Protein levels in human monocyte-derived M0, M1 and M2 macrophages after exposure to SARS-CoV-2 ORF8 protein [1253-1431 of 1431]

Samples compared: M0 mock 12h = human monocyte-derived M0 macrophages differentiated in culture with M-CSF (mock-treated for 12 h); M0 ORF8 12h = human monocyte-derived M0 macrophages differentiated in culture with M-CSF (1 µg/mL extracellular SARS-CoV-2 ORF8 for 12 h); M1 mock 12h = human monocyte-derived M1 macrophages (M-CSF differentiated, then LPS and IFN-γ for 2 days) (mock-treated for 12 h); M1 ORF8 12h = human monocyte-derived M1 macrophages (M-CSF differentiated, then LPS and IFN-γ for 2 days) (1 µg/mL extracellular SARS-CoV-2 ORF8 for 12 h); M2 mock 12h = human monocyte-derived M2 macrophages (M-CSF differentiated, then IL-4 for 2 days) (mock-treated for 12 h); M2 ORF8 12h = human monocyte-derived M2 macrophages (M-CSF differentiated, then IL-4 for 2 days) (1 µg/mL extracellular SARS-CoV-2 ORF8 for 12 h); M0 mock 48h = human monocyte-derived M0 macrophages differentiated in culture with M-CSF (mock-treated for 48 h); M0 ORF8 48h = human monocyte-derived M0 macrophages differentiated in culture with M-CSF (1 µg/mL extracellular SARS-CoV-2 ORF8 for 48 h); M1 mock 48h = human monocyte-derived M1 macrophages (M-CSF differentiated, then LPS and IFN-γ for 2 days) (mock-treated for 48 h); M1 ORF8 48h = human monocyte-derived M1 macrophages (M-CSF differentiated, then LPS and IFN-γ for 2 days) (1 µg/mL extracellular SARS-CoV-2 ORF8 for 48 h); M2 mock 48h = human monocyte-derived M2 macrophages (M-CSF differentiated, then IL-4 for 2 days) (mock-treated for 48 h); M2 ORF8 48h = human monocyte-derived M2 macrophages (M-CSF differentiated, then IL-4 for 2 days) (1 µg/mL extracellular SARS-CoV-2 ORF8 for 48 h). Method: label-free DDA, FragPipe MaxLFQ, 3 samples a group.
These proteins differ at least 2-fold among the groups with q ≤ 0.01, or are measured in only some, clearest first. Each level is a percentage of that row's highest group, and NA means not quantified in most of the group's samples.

| gene | M0 mock 12h | M0 ORF8 12h | M1 mock 12h | M1 ORF8 12h | M2 mock 12h | M2 ORF8 12h | M0 mock 48h | M0 ORF8 48h | M1 mock 48h | M1 ORF8 48h | M2 mock 48h | M2 ORF8 48h |
| --- | --- | --- | --- | --- | --- | --- | --- | --- | --- | --- | --- | --- |
| OAS3 | 65 | 58 | 80 | 100 | 77 | 87 | 48 | 45 | 75 | 81 | 82 | 65 |
| ENTPD5 | NA | 53 | 90 | 84 | 47 | NA | 55 | NA | 100 | 91 | 55 | 64 |
| FUBP1 | 65 | 47 | 95 | 100 | 57 | 82 | 50 | 66 | 95 | 90 | 40 | 78 |
| ABRACL | 37 | NA | 69 | 84 | 48 | 100 | 32 | NA | 47 | 52 | 36 | 58 |
| ALDOA | 66 | 49 | 75 | 87 | 69 | 100 | 42 | 72 | 66 | 75 | 46 | 88 |
| PYCARD | 72 | 47 | 51 | 61 | 65 | 100 | 49 | 58 | 42 | 52 | 44 | 68 |
| C3orf38 | NA | 81 | NA | NA | 75 | 94 | 45 | 68 | NA | NA | 100 | 74 |
| ACTR1B | 78 | 76 | 54 | 58 | 91 | 77 | 77 | 78 | 41 | 44 | 93 | 100 |
| MPHOSPH8 | NA | 71 | 83 | 85 | NA | NA | 48 | NA | 95 | 100 | NA | NA |
| PCMT1 | 57 | 42 | 90 | 92 | 44 | 100 | 46 | 70 | 75 | 80 | 46 | 86 |
| H2AC4 | 56 | 45 | 100 | 76 | 40 | 55 | 64 | 58 | 91 | 81 | 48 | 55 |
| TNIK | 60 | 69 | 65 | 75 | 70 | 100 | 47 | 62 | 59 | 61 | 70 | 89 |
| MTPN | 66 | 53 | 84 | 100 | 59 | 97 | 52 | 61 | 72 | 68 | 49 | 76 |
| NIPSNAP1 | 60 | 53 | 87 | 75 | 49 | 49 | 61 | 65 | 100 | 94 | 63 | 63 |
| ANP32E | NA | 87 | 91 | 100 | NA | NA | NA | 50 | 81 | 72 | NA | NA |
| CHD2 | 47 | 45 | 88 | 62 | NA | NA | NA | 54 | 100 | 73 | NA | NA |
| MRPS7 | NA | NA | 100 | 72 | 52 | 94 | NA | NA | 95 | 69 | 34 | 77 |
| ATP5IF1 | 20 | 100 | 83 | 83 | NA | NA | 68 | 64 | 84 | 79 | NA | NA |
| ISG20 | NA | NA | 93 | 100 | NA | NA | NA | NA | 61 | 48 | NA | NA |
| ZC3H7B | NA | 42 | NA | NA | 87 | 86 | NA | NA | NA | NA | 70 | 100 |
| C2CD5 | 93 | 83 | 47 | 51 | 74 | 70 | 100 | 86 | 51 | 45 | 80 | 70 |
| PPIC | 46 | 45 | NA | NA | 77 | 70 | 59 | 57 | NA | NA | 91 | 100 |
| RPIA | NA | NA | 72 | 100 | NA | NA | NA | NA | 96 | 93 | NA | 42 |
| MRPL58 | 49 | 56 | 96 | 71 | 65 | 87 | 54 | 62 | 77 | 63 | 60 | 100 |
| TMEM230 | NA | NA | NA | NA | NA | 36 | NA | 100 | NA | NA | 31 | 54 |
| TXNRD2 | 82 | 100 | 68 | 66 | 45 | 47 | 93 | 74 | 99 | 96 | 93 | 76 |
| SIGLEC15 | NA | NA | NA | NA | NA | NA | 42 | 100 | NA | NA | NA | NA |
| PRKRA | 54 | 44 | 74 | 74 | 58 | 100 | 45 | 67 | 62 | 71 | 45 | 91 |
| PDE8A | 100 | 78 | NA | NA | 73 | 69 | 88 | 82 | 68 | 44 | 71 | 66 |
| C1QC | NA | NA | 49 | 61 | NA | NA | NA | NA | 64 | 100 | NA | NA |
| MTM1 | 90 | 73 | 67 | 63 | 100 | 98 | 80 | 75 | 50 | 62 | 74 | 63 |
| CXCL9 | NA | NA | 100 | 75 | NA | NA | NA | NA | 78 | 47 | NA | NA |
| UFM1 | 64 | 42 | NA | NA | 83 | 100 | 54 | 60 | NA | NA | 65 | 71 |
| CD37 | 65 | 67 | NA | NA | 61 | 68 | 81 | 100 | NA | NA | 81 | 83 |
| ACAT1 | 53 | 46 | 100 | 92 | 61 | 87 | 48 | 77 | 89 | 89 | 55 | 95 |
| OPLAH | 100 | 84 | 67 | 71 | NA | 62 | 89 | 93 | 78 | 70 | 48 | 73 |
| GNE | 100 | 93 | NA | NA | 74 | 61 | 81 | 83 | 95 | NA | 47 | 65 |
| AOAH | 61 | 64 | 74 | 61 | 47 | NA | 80 | 73 | 100 | 72 | 52 | 53 |
| TIMP3 | 53 | 69 | NA | NA | 47 | 65 | 85 | 84 | NA | NA | 100 | 98 |
| ARL8A | 44 | 56 | 80 | 100 | 45 | 49 | NA | NA | 85 | 85 | NA | 54 |
| PPIL1 | NA | NA | 80 | 68 | 53 | 100 | NA | NA | NA | NA | 36 | 95 |
| CCR7 | NA | NA | 100 | 51 | NA | NA | NA | NA | 100 | NA | NA | NA |
| MRPS15 | 55 | 65 | 96 | 94 | 48 | 66 | 61 | NA | 100 | 95 | 57 | 82 |
| GPR183 | 100 | 88 | NA | NA | 51 | 43 | 93 | 53 | NA | NA | NA | NA |
| LSM6 | 39 | 37 | 68 | 52 | 70 | 100 | 40 | 53 | 46 | 44 | 58 | 70 |
| C3AR1 | NA | NA | 81 | 61 | NA | NA | 63 | 46 | 100 | NA | NA | NA |
| C1QB | NA | NA | 56 | 56 | NA | NA | NA | NA | 47 | 100 | NA | NA |
| FARP1 | 69 | 78 | NA | NA | 67 | 54 | 89 | 100 | NA | NA | 73 | 80 |
| SLC7A5 | NA | NA | 100 | 71 | NA | NA | NA | NA | 93 | 48 | NA | NA |
| RTRAF | 56 | 42 | 87 | 81 | 60 | 100 | 48 | 63 | 65 | 72 | 47 | 94 |
| SDC2 | 50 | 71 | NA | NA | 55 | 80 | 63 | 58 | NA | NA | 79 | 100 |
| NAIP | 100 | 83 | 48 | 57 | 78 | 76 | 88 | 74 | 66 | 57 | 69 | 55 |
| EBAG9 | 87 | NA | NA | NA | NA | 82 | NA | NA | 100 | 97 | NA | 46 |
| ARID3A | NA | 96 | 100 | 91 | NA | NA | 49 | NA | 97 | 73 | NA | NA |
| CRISPLD2 | NA | NA | 100 | 41 | NA | NA | NA | NA | 72 | 68 | NA | NA |
| TMEM209 | NA | NA | NA | NA | NA | NA | NA | NA | 100 | NA | NA | 36 |
| MMP19 | NA | 100 | NA | NA | 46 | 56 | 97 | 94 | NA | NA | 59 | 59 |
| NINJ1 | NA | NA | 88 | 64 | NA | NA | NA | NA | 100 | 66 | NA | NA |
| MAPRE3 | 78 | 50 | 75 | 100 | NA | NA | 60 | NA | 76 | 79 | NA | NA |
| GLRX | 71 | 39 | 76 | 78 | 59 | 100 | 54 | 55 | 66 | 76 | 50 | 73 |
| NKAP | 55 | 62 | 100 | 88 | 50 | 53 | 53 | 60 | 77 | 89 | 58 | NA |
| NUTF2 | 63 | 46 | 54 | 65 | 60 | 100 | 49 | 60 | 55 | 52 | 43 | 82 |
| PHIP | NA | NA | 84 | 77 | NA | NA | NA | NA | 100 | 89 | 58 | 50 |
| BLOC1S1 | NA | NA | 72 | 68 | 50 | 100 | NA | NA | 53 | 49 | 44 | 82 |
| SLC47A1 | 61 | 47 | NA | NA | 83 | NA | NA | 87 | NA | NA | 100 | 85 |
| IAH1 | 100 | 90 | 44 | 58 | 64 | 57 | 82 | 84 | 45 | 58 | 47 | 46 |
| C11orf98 | 62 | 70 | 61 | 44 | 74 | 73 | 74 | 69 | NA | 57 | 84 | 100 |
| DNAJC16 | 50 | 52 | 92 | 80 | NA | NA | NA | 46 | 100 | 84 | NA | NA |
| FLVCR2 | NA | NA | 96 | 79 | 49 | 68 | 33 | NA | 100 | 94 | NA | 58 |
| FAHD2A | 53 | 49 | 100 | 95 | 51 | 84 | 55 | 71 | 96 | 83 | 52 | 91 |
| SIPA1L1 | NA | NA | 100 | 70 | NA | NA | NA | NA | 98 | 70 | NA | NA |
| COX6A1 | 41 | 51 | 74 | 73 | 44 | 32 | 66 | 55 | 100 | 76 | 70 | 57 |
| NUP58 | NA | NA | 65 | 69 | 49 | 100 | NA | NA | 60 | 56 | 41 | 83 |
| NDUFAF2 | NA | NA | 83 | 80 | NA | 82 | NA | NA | 82 | 66 | 53 | 100 |
| DHODH | NA | NA | 99 | 95 | NA | 69 | NA | 74 | 100 | 95 | 47 | 69 |
| LIN7C | 42 | 47 | 100 | 87 | 46 | 78 | 40 | 48 | 81 | 87 | 35 | 72 |
| IL17RA | 60 | 74 | 56 | 55 | 82 | 81 | 60 | 77 | 47 | 55 | 86 | 100 |
| PIN1 | 80 | 63 | 73 | 73 | 71 | 100 | 64 | 64 | 57 | 54 | 46 | 69 |
| CNNM3 | 88 | 90 | 86 | 100 | NA | NA | 94 | 88 | 81 | 80 | 48 | 77 |
| STK38 | 97 | 90 | 85 | 94 | 70 | 49 | 100 | 94 | 86 | 91 | 83 | 69 |
| ALKBH7 | NA | NA | NA | NA | 65 | NA | 49 | NA | 78 | 100 | 73 | 90 |
| STAB1 | 59 | 78 | 58 | NA | 44 | 46 | 100 | 66 | 59 | NA | 65 | NA |
| ALG6 | 68 | 64 | 73 | 64 | NA | 55 | 72 | 73 | 100 | 89 | 48 | 68 |
| UBE2V1 | 75 | 56 | 65 | NA | 70 | 100 | 60 | 49 | 55 | NA | 63 | 83 |
| PGGT1B | 100 | NA | 58 | 73 | 77 | 76 | NA | NA | 52 | 63 | 49 | 60 |
| MTMR10 | 74 | 84 | NA | NA | 88 | 100 | NA | 48 | NA | NA | 67 | 59 |
| MRPL16 | 49 | 57 | 100 | 62 | 70 | 86 | 47 | 66 | 76 | 70 | 61 | 93 |
| IDO1 | NA | NA | 78 | 66 | NA | NA | NA | NA | 100 | 59 | NA | NA |
| KIAA0319L | 49 | NA | 94 | 83 | NA | NA | NA | 61 | 100 | 93 | 71 | 65 |
| UBL4A | NA | NA | NA | 54 | 38 | 100 | NA | NA | NA | NA | NA | 84 |
| FUBP3 | 66 | 58 | 80 | 90 | 66 | 100 | 50 | 71 | 76 | 79 | 48 | 90 |
| TMBIM1 | 54 | 56 | 100 | 87 | 65 | 47 | 73 | 66 | 83 | 77 | 77 | 58 |
| HLA-DRB1 | 75 | 81 | 75 | 66 | 78 | 87 | 95 | 87 | 75 | 39 | 94 | 100 |
| C3 | 49 | 100 | 91 | 97 | NA | NA | 53 | 79 | 91 | 100 | NA | NA |
| ARL3 | 68 | 43 | 38 | 57 | 55 | 100 | 54 | 67 | 47 | 51 | 50 | 75 |
| MICALL1 | 72 | 49 | 100 | 84 | 72 | 81 | 65 | 71 | 76 | 78 | 77 | 85 |
| MRPL43 | NA | NA | 84 | 54 | 63 | 100 | NA | NA | 49 | 54 | 46 | 82 |
| RRM2B | NA | NA | 50 | 62 | NA | NA | NA | NA | 70 | 100 | NA | NA |
| LMBRD1 | 74 | NA | 57 | 50 | 82 | 54 | 91 | 87 | 62 | 55 | 100 | 75 |
| IFITM3 | NA | NA | 85 | 100 | NA | NA | NA | NA | 59 | 59 | NA | NA |
| MRPS14 | 62 | 50 | 100 | 75 | 47 | 54 | 75 | 74 | 90 | 89 | 80 | 87 |
| FN3KRP | 100 | 72 | 54 | 58 | NA | NA | 88 | 74 | 49 | 66 | NA | NA |
| RSAD2 | NA | NA | 73 | 100 | NA | NA | NA | NA | 56 | 65 | NA | NA |
| MRPL9 | 48 | NA | 87 | 66 | 70 | 68 | NA | 54 | 69 | 56 | NA | 100 |
| FAM234A | 79 | 78 | 66 | 52 | 65 | 48 | 100 | 85 | 65 | 61 | 65 | NA |
| HEBP1 | 73 | 55 | 58 | 66 | 54 | 100 | 64 | 86 | 50 | 71 | 54 | 93 |
| PRAF2 | 31 | 34 | NA | 100 | NA | NA | NA | NA | 56 | 47 | NA | NA |
| NHP2 | 70 | 88 | 89 | 74 | 64 | 60 | 74 | 82 | 100 | 83 | 70 | 49 |
| XPOT | 100 | 62 | 46 | NA | 69 | 78 | 88 | 75 | NA | 54 | NA | NA |
| TMEM263 | 100 | NA | NA | NA | 88 | 90 | NA | 82 | NA | NA | 45 | 67 |
| IVNS1ABP | NA | 100 | NA | 47 | NA | NA | NA | NA | NA | 67 | NA | NA |
| CKMT1A | NA | NA | 53 | 70 | NA | NA | NA | NA | 100 | 78 | NA | NA |
| PTRHD1 | NA | NA | 79 | NA | NA | 100 | NA | 47 | NA | NA | NA | NA |
| NCKAP5L | 100 | 71 | NA | NA | 73 | 70 | NA | 62 | NA | NA | 77 | 49 |
| DCTN6 | 67 | 64 | 70 | 64 | 63 | 100 | 52 | 69 | NA | 49 | 58 | 65 |
| DES | 42 | 100 | NA | 27 | 61 | 36 | 46 | 28 | NA | 24 | 44 | 66 |
| FBXL20 | 79 | 68 | 94 | 63 | 47 | 59 | 79 | 78 | 100 | 76 | 63 | 64 |
| HLA-DQB1 | 62 | 81 | 57 | 50 | 47 | 50 | 100 | 84 | 60 | 67 | 70 | 55 |
| PTGES | NA | NA | 79 | 57 | NA | NA | NA | NA | 100 | 69 | NA | NA |
| PARPBP | NA | NA | NA | 63 | NA | NA | NA | NA | 55 | 66 | 100 | NA |
| MT-ND1 | NA | NA | NA | NA | 68 | 49 | NA | NA | 100 | 71 | 78 | NA |
| EPG5 | 67 | 66 | 69 | NA | 68 | 73 | 56 | 47 | 71 | 100 | 61 | 55 |
| GEMIN5 | NA | NA | 100 | 93 | NA | NA | NA | NA | 89 | 89 | NA | 47 |
| HAVCR2 | 79 | 83 | NA | NA | 87 | 77 | 78 | 94 | NA | NA | 100 | 100 |
| SLC16A7 | 81 | 86 | NA | NA | 67 | NA | 100 | 83 | NA | NA | 48 | 48 |
| SLC29A1 | 100 | 93 | 65 | 60 | 92 | NA | 86 | 92 | NA | NA | NA | NA |
| TMUB2 | 58 | 49 | NA | 50 | NA | NA | 70 | 66 | 75 | 71 | 100 | NA |
| VAMP2 | 68 | 61 | 96 | 100 | NA | NA | 50 | NA | 82 | NA | NA | NA |
| MRPL47 | 54 | 49 | 100 | 58 | 63 | 79 | 60 | 71 | 86 | 70 | 78 | 83 |
| CTPS2 | 100 | NA | NA | NA | 70 | 50 | 82 | 69 | NA | NA | 51 | 59 |
| CXCL10 | NA | NA | 100 | 87 | NA | NA | NA | NA | 96 | 66 | NA | NA |
| GBP4 | NA | NA | 100 | 98 | NA | NA | NA | NA | 89 | 71 | NA | NA |
| TMA7 | NA | NA | NA | NA | NA | 91 | 45 | NA | NA | NA | NA | 100 |
| SERPING1 | NA | NA | 83 | 70 | NA | NA | NA | NA | 96 | 100 | NA | NA |
| CALCOCO1 | 49 | NA | NA | NA | 97 | 81 | 69 | 79 | NA | NA | 100 | 98 |
| SMAD2 | 100 | 83 | NA | NA | 95 | 88 | 86 | 78 | NA | NA | 80 | 66 |
| CD38 | NA | NA | 100 | 82 | NA | NA | NA | NA | 83 | 71 | NA | NA |
| C1QA | NA | NA | 72 | 81 | NA | NA | NA | NA | 62 | 100 | NA | NA |
| GCH1 | NA | NA | 80 | 100 | NA | NA | NA | NA | 83 | 70 | NA | NA |
| FPR3 | 67 | 72 | NA | NA | 62 | NA | 77 | 100 | NA | 50 | 69 | 77 |
| CALHM6 | NA | NA | 97 | 86 | NA | NA | NA | NA | 100 | 74 | NA | NA |
| RBSN | 97 | 74 | NA | NA | NA | 85 | 98 | 70 | NA | NA | 77 | 100 |
| ZMYND8 | NA | NA | 54 | 82 | NA | NA | NA | NA | 84 | 100 | 42 | NA |
| SIAE | 98 | 88 | NA | NA | 78 | 67 | 96 | 86 | NA | NA | 100 | 88 |
| ECM1 | 76 | 93 | NA | NA | 96 | 88 | 79 | 78 | NA | NA | 100 | 91 |
| RAB6D | 59 | NA | NA | NA | NA | NA | 49 | 52 | 100 | NA | NA | NA |
| MRPL32 | NA | NA | NA | NA | NA | 81 | NA | 73 | NA | NA | 89 | 100 |
| GNG10 | NA | NA | NA | NA | 100 | 84 | NA | NA | NA | NA | 86 | 81 |
| IREB2 | 78 | 76 | NA | NA | 84 | 99 | 81 | 100 | NA | NA | 80 | 93 |
| PLS3 | NA | NA | 77 | 90 | 100 | NA | NA | NA | 70 | 77 | NA | NA |
| ANKRD22 | NA | NA | 92 | 78 | NA | NA | NA | NA | 100 | 82 | NA | NA |
| CORO2A | 82 | 76 | NA | NA | 83 | 83 | 94 | 87 | NA | NA | 100 | 96 |
| ACAP1 | 98 | 96 | 85 | 100 | NA | NA | 66 | 90 | 67 | 82 | NA | NA |
| RNASEH2B | 100 | NA | NA | NA | 83 | 69 | NA | NA | NA | NA | NA | 72 |
| AHNAK2 | 100 | 81 | NA | NA | 72 | 72 | 87 | 79 | NA | NA | 65 | 87 |
| STARD3 | NA | 82 | 88 | 91 | 86 | 68 | NA | NA | 99 | 100 | NA | 92 |
| RPS27L | 93 | 73 | 94 | 80 | NA | NA | 100 | 87 | 94 | 86 | NA | NA |
| GCSH | 71 | 80 | NA | NA | 87 | 90 | 85 | 97 | NA | NA | 100 | 91 |
| PAXX | 99 | 67 | NA | NA | 89 | 93 | 88 | 94 | NA | NA | 73 | 100 |
| TRAF2 | NA | NA | NA | NA | NA | NA | NA | NA | 74 | 100 | NA | NA |
| SVIP | 80 | 96 | NA | NA | NA | NA | 100 | 99 | NA | NA | NA | NA |
| MIF4GD | NA | NA | NA | NA | 100 | 86 | NA | NA | NA | NA | 83 | NA |
| EXOSC3 | 77 | 77 | NA | NA | 90 | 100 | 79 | 93 | NA | NA | 80 | 93 |
| UBE2D3 | NA | NA | NA | NA | 78 | 100 | NA | NA | NA | NA | NA | 86 |
| GON7 | 100 | 88 | NA | NA | 93 | 85 | 100 | 76 | NA | NA | 83 | 70 |
| APOL3 | NA | NA | 96 | 100 | NA | NA | NA | NA | 85 | 84 | NA | NA |
| TFCP2 | 99 | NA | NA | NA | 96 | 100 | NA | NA | NA | NA | 84 | 91 |
| NDUFB11 | 81 | NA | NA | NA | 79 | NA | 100 | 85 | NA | NA | 88 | NA |
| CBX5 | 96 | 99 | NA | NA | 91 | 79 | 86 | 86 | NA | NA | 100 | 84 |
| KDELR1 | 95 | 85 | 74 | NA | 86 | 88 | 82 | 100 | NA | NA | 85 | 100 |
| ICMT | 80 | 80 | 84 | 90 | NA | NA | 92 | 88 | 88 | 81 | 100 | NA |
| HIGD1A | 86 | NA | NA | NA | 94 | 91 | 84 | 100 | NA | NA | 96 | 92 |
| SYTL4 | NA | NA | 100 | NA | NA | NA | NA | NA | NA | 92 | NA | NA |
| OSTC | 98 | 92 | NA | NA | NA | 92 | 87 | 96 | NA | NA | 100 | NA |
| DMAC1 | NA | 100 | NA | NA | 98 | NA | NA | NA | NA | NA | 94 | 93 |
| VAMP5 | NA | NA | 99 | 100 | NA | NA | NA | NA | 93 | 96 | NA | NA |
| TUBA8 | NA | NA | 100 | NA | NA | NA | NA | NA | NA | NA | NA | NA |
| MYH14 | NA | NA | NA | 100 | NA | NA | NA | NA | NA | NA | NA | NA |
| FIS1 | NA | NA | NA | NA | NA | NA | NA | NA | NA | NA | NA | 100 |